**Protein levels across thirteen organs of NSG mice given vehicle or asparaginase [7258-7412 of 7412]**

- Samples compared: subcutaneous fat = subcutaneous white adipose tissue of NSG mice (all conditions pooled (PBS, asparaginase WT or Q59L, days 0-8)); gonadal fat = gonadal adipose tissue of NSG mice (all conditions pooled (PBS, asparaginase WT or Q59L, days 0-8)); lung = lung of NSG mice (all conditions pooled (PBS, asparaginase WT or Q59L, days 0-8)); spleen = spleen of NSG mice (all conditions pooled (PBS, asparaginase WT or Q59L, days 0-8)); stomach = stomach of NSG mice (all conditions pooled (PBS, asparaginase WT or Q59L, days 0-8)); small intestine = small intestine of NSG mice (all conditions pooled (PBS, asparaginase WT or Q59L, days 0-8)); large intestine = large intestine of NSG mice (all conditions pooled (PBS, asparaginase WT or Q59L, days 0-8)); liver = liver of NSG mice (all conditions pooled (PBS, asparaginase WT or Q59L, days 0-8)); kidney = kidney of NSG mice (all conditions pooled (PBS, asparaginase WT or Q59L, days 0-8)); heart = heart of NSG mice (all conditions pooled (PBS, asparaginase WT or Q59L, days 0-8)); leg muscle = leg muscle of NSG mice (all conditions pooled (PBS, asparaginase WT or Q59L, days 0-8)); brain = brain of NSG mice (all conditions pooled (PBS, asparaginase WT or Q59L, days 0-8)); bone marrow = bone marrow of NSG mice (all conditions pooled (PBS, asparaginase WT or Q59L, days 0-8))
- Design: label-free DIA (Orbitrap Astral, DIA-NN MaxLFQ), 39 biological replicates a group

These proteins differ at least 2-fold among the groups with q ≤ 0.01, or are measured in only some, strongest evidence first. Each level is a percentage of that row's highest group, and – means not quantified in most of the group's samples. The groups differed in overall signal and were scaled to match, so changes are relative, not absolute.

| Gene | subcutaneous fat | gonadal fat | lung | spleen | stomach | small intestine | large intestine | liver | kidney | heart | leg muscle | brain | bone marrow |
| --- | --- | --- | --- | --- | --- | --- | --- | --- | --- | --- | --- | --- | --- |
| Hsd3b5 | – | – | – | – | – | – | – | 100 | – | – | – | – | – |
| Slc25a18 | – | – | – | – | – | – | – | – | – | – | – | 100 | – |
| Nptx1 | – | – | – | – | – | – | – | – | – | – | – | 100 | – |
| Cyp2c50 | – | – | – | – | – | – | – | 100 | – | – | – | – | – |
| Sez6l2 | – | – | – | – | – | – | – | – | – | – | – | 100 | – |
| Slc17a6 | – | – | – | – | – | – | – | – | – | – | – | 100 | – |
| Slc23a1 | – | – | – | – | – | – | – | – | 100 | – | – | – | – |
| Ca5a | – | – | – | – | – | – | – | 100 | – | – | – | – | – |
| Ankrd1 | – | – | – | – | – | – | – | – | – | 100 | – | – | – |
| Cyp2a12 | – | – | – | – | – | – | – | 100 | – | – | – | – | – |
| Tdo2 | – | – | – | – | – | – | – | 100 | – | – | – | – | – |
| Akr1c21 | – | – | – | – | – | – | – | – | 100 | – | – | – | – |
| Sult4a1 | – | – | – | – | – | – | – | – | – | – | – | 100 | – |
| Rab33a | – | – | – | – | – | – | – | – | – | – | – | 100 | – |
| Omg | – | – | – | – | – | – | – | – | – | – | – | 100 | – |
| Miox | – | – | – | – | – | – | – | – | 100 | – | – | – | – |
| Slc1a2 | – | – | – | – | – | – | – | – | – | – | – | 100 | – |
| Gck | – | – | – | – | – | – | – | 100 | – | – | – | – | – |
| Ildr2 | – | – | – | – | – | – | – | – | – | – | – | 100 | – |
| Slc24a2 | – | – | – | – | – | – | – | – | – | – | – | 100 | – |
| Umod | – | – | – | – | – | – | – | – | 100 | – | – | – | – |
| Trim55 | – | – | – | – | – | – | – | – | – | 100 | – | – | – |
| Sds | – | – | – | – | – | – | – | 100 | – | – | – | – | – |
| Cym | – | – | – | – | 100 | – | – | – | – | – | – | – | – |
| Syt12 | – | – | – | – | – | – | – | – | – | – | – | 100 | – |
| Gabrb1 | – | – | – | – | – | – | – | – | – | – | – | 100 | – |
| Fbxl16 | – | – | – | – | – | – | – | – | – | – | – | 100 | – |
| Baat | – | – | – | – | – | – | – | 100 | – | – | – | – | – |
| Anxa10 | – | – | – | – | 100 | – | – | – | – | – | – | – | – |
| Cblif | – | – | – | – | 100 | – | – | – | – | – | – | – | – |
| Hsd3b7 | – | – | – | – | – | – | – | 100 | – | – | – | – | – |
| Ghrl | – | – | – | – | 100 | – | – | – | – | – | – | – | – |
| Atp6v1g2 | – | – | – | – | – | – | – | – | – | – | – | 100 | – |
| Stac3 | – | – | – | – | – | – | – | – | – | – | 100 | – | – |
| Prrt2 | – | – | – | – | – | – | – | – | – | – | – | 100 | – |
| Agxt | – | – | – | – | – | – | – | 100 | – | – | – | – | – |
| Gkn1 | – | – | – | – | 100 | – | – | – | – | – | – | – | – |
| Icam5 | – | – | – | – | – | – | – | – | – | – | – | 100 | – |
| Elavl3 | – | – | – | – | – | – | – | – | – | – | – | 100 | – |
| Atcay | – | – | – | – | – | – | – | – | – | – | – | 100 | – |
| Shisa7 | – | – | – | – | – | – | – | – | – | – | – | 100 | – |
| Mog | – | – | – | – | – | – | – | – | – | – | – | 100 | – |
| Slc22a12 | – | – | – | – | – | – | – | – | 100 | – | – | – | – |
| Gad1 | – | – | – | – | – | – | – | – | – | – | – | 100 | – |
| Camk4 | – | – | – | – | – | – | – | – | – | – | – | 100 | – |
| Slc6a9 | – | – | – | – | – | – | – | – | – | – | – | 100 | – |
| Rlbp1 | – | – | – | – | – | – | – | – | – | – | – | 100 | – |
| Ppm1e | – | – | – | – | – | – | – | – | – | – | – | 100 | – |
| Vsig1 | – | – | – | – | 100 | – | – | – | – | – | – | – | – |
| Prkar1b | – | – | – | – | – | – | – | – | – | – | – | 100 | – |
| Mogat2 | – | – | – | – | – | 100 | – | – | – | – | – | – | – |
| Naip5 | – | – | – | – | – | – | – | – | – | – | – | 100 | – |
| Lrfn5 | – | – | – | – | – | – | – | – | – | – | – | 100 | – |
| Akr1d1 | – | – | – | – | – | – | – | 100 | – | – | – | – | – |
| Rab39b | – | – | – | – | – | – | – | – | – | – | – | 100 | – |
| Grm2 | – | – | – | – | – | – | – | – | – | – | – | 100 | – |
| Clvs1 | – | – | – | – | – | – | – | – | – | – | – | 100 | – |
| B3gnt7 | – | – | – | – | – | – | 100 | – | – | – | – | – | – |
| Sftpd | – | – | 100 | – | – | – | – | – | – | – | – | – | – |
| Slc12a3 | – | – | – | – | – | – | – | – | 100 | – | – | – | – |
| Snph | – | – | – | – | – | – | – | – | – | – | – | 100 | – |
| Aifm3 | – | – | – | – | – | – | – | – | – | – | – | 100 | – |
| Ido2 | – | – | – | – | – | – | – | 100 | – | – | – | – | – |
| Slc5a2 | – | – | – | – | – | – | – | – | 100 | – | – | – | – |
| Slc32a1 | – | – | – | – | – | – | – | – | – | – | – | 100 | – |
| Cacng8 | – | – | – | – | – | – | – | – | – | – | – | 100 | – |
| Ttyh1 | – | – | – | – | – | – | – | – | – | – | – | 100 | – |
| Mstn | – | – | – | – | – | – | – | – | – | – | 100 | – | – |
| Arpp21 | – | – | – | – | – | – | – | – | – | – | – | 100 | – |
| Bsnd | – | – | – | – | – | – | – | – | 100 | – | – | – | – |
| Slc22a2 | – | – | – | – | – | – | – | – | 100 | – | – | – | – |
| Pgc | – | – | – | – | 100 | – | – | – | – | – | – | – | – |
| Mobp | – | – | – | – | – | – | – | – | – | – | – | 100 | – |
| Sftpa1 | – | – | 100 | – | – | – | – | – | – | – | – | – | – |
| Slc5a10 | – | – | – | – | – | – | – | – | 100 | – | – | – | – |
| Cltrn | – | – | – | – | – | – | – | – | 100 | – | – | – | – |
| Csmd3 | – | – | – | – | – | – | – | – | – | – | – | 100 | – |
| Atp6v1g3 | – | – | – | – | – | – | – | – | 100 | – | – | – | – |
| Prrt3 | – | – | – | – | – | – | – | – | – | – | – | 100 | – |
| Hpca | – | – | – | – | – | – | – | – | – | – | – | 100 | – |
| Gpr37l1 | – | – | – | – | – | – | – | – | – | – | – | 100 | – |
| Chst4 | – | – | – | – | – | – | 100 | – | – | – | – | – | – |
| Cacng6 | – | – | – | – | – | – | – | – | – | – | 100 | – | – |
| Kcna3 | – | – | – | – | – | – | – | – | – | – | – | 100 | – |
| Slc6a12 | – | – | – | – | – | – | – | 100 | – | – | – | – | – |
| Slc47a1 | – | – | – | – | – | – | – | – | 100 | – | – | – | – |
| Gpr37 | – | – | – | – | – | – | – | – | – | – | – | 100 | – |
| Muc6 | – | – | – | – | 100 | – | – | – | – | – | – | – | – |
| Gabbr1 | – | – | – | – | – | – | – | – | – | – | – | 100 | – |
| Pex5l | – | – | – | – | – | – | – | – | – | – | – | 100 | – |
| Gpr158 | – | – | – | – | – | – | – | – | – | – | – | 100 | – |
| Hecw1 | – | – | – | – | – | – | – | – | – | – | – | 100 | – |
| Grin1 | – | – | – | – | – | – | – | – | – | – | – | 100 | – |
| Hcn1 | – | – | – | – | – | – | – | – | – | – | – | 100 | – |
| Rasal1 | – | – | – | – | – | – | – | – | – | – | – | 100 | – |
| Cyp1a2 | – | – | – | – | – | – | – | 100 | – | – | – | – | – |
| Rph3a | – | – | – | – | – | – | – | – | – | – | – | 100 | – |
| Elfn2 | – | – | – | – | – | – | – | – | – | – | – | 100 | – |
| Grm5 | – | – | – | – | – | – | – | – | – | – | – | 100 | – |
| Uox | – | – | – | – | – | – | – | 100 | – | – | – | – | – |
| Lgi1 | – | – | – | – | – | – | – | – | – | – | – | 100 | – |
| Slc12a1 | – | – | – | – | – | – | – | – | 100 | – | – | – | – |
| Prkcg | – | – | – | – | – | – | – | – | – | – | – | 100 | – |
| D430041D05Rik | – | – | – | – | – | – | – | – | – | – | – | 100 | – |
| Dpys | – | – | – | – | – | – | – | 100 | – | – | – | – | – |
| Grm4 | – | – | – | – | – | – | – | – | – | – | – | 100 | – |
| Adgrb1 | – | – | – | – | – | – | – | – | – | – | – | 100 | – |
| Dlgap3 | – | – | – | – | – | – | – | – | – | – | – | 100 | – |
| Fbxo41 | – | – | – | – | – | – | – | – | – | – | – | 100 | – |
| Slc22a8 | – | – | – | – | – | – | – | – | 100 | – | – | – | – |
| Vamp1 | – | – | – | – | – | – | – | – | – | – | – | 100 | – |
| Asgr1 | – | – | – | – | – | – | – | 100 | – | – | – | – | – |
| Il1r2 | 100 | – | – | – | – | – | – | – | – | – | – | – | – |
| Slc27a5 | – | – | – | – | – | – | – | 100 | – | – | – | – | – |
| Fsd1 | – | – | – | – | – | – | – | – | – | – | – | 100 | – |
| Slc6a17 | – | – | – | – | – | – | – | – | – | – | – | 100 | – |
| Aplp1 | – | – | – | – | – | – | – | – | – | – | – | 100 | – |
| Cspg5 | – | – | – | – | – | – | – | – | – | – | – | 100 | – |
| Gabbr2 | – | – | – | – | – | – | – | – | – | – | – | 100 | – |
| Gabrg2 | – | – | – | – | – | – | – | – | – | – | – | 100 | – |
| Gria3 | – | – | – | – | – | – | – | – | – | – | – | 100 | – |
| Ncan | – | – | – | – | – | – | – | – | – | – | – | 100 | – |
| Ager | – | – | 100 | – | – | – | – | – | – | – | – | – | – |
| Slc22a22 | – | – | – | – | – | – | – | – | 100 | – | – | – | – |
| Ca15 | – | – | – | – | – | – | – | – | 100 | – | – | – | – |
| Hcn2 | – | – | – | – | – | – | – | – | – | – | – | 100 | – |
| Gckr | – | – | – | – | – | – | – | 100 | – | – | – | – | – |
| Atp4b | – | – | – | – | 100 | – | – | – | – | – | – | – | – |
| Gabrb3 | – | – | – | – | – | – | – | – | – | – | – | 100 | – |
| Slc34a1 | – | – | – | – | – | – | – | – | 100 | – | – | – | – |
| St6galnac6 | – | – | – | – | – | – | 100 | – | – | – | – | – | – |
| Slc17a7 | – | – | – | – | – | – | – | – | – | – | – | 100 | – |
| Cyp2c54 | – | – | – | – | – | – | – | 100 | – | – | – | – | – |
| Wasf1 | – | – | – | – | – | – | – | – | – | – | – | 100 | – |
| Cyp2d10 | – | – | – | – | – | – | – | 100 | – | – | – | – | – |
| Ccdc177 | – | – | – | – | – | – | – | – | – | – | – | 100 | – |
| B3galt5 | – | – | – | – | – | – | 100 | – | – | – | – | – | – |
| Stxbp5l | – | – | – | – | – | – | – | – | – | – | – | 100 | – |
| Cndp1 | – | – | – | – | – | – | – | – | 100 | – | – | – | – |
| Mybph | – | – | – | – | – | – | – | – | – | – | 100 | – | – |
| Brsk1 | – | – | – | – | – | – | – | – | – | – | – | 100 | – |
| Naaladl1 | – | – | – | – | – | 100 | – | – | – | – | – | – | – |
| Dlgap1 | – | – | – | – | – | – | – | – | – | – | – | 100 | – |
| Gulo | – | – | – | – | – | – | – | 100 | – | – | – | – | – |
| Cacnb4 | – | – | – | – | – | – | – | – | – | – | – | 100 | – |
| Fam169a | – | – | – | – | – | – | – | – | – | – | – | 100 | – |
| Lgi2 | – | – | – | – | – | – | – | – | – | – | – | 100 | – |
| Gabra1 | – | – | – | – | – | – | – | – | – | – | – | 100 | – |
| Slc26a9 | – | – | – | – | 100 | – | – | – | – | – | – | – | – |
| Insl5 | – | – | – | – | – | – | 100 | – | – | – | – | – | – |
| Hepacam | – | – | – | – | – | – | – | – | – | – | – | 100 | – |
| Elmod1 | – | – | – | – | – | – | – | – | – | – | – | 100 | – |
| Myoz3 | – | – | – | – | – | – | – | – | – | – | 100 | – | – |
| Ren1 | – | – | – | – | – | – | – | – | 100 | – | – | – | – |
| Prrt1 | – | – | – | – | – | – | – | – | – | – | – | 100 | – |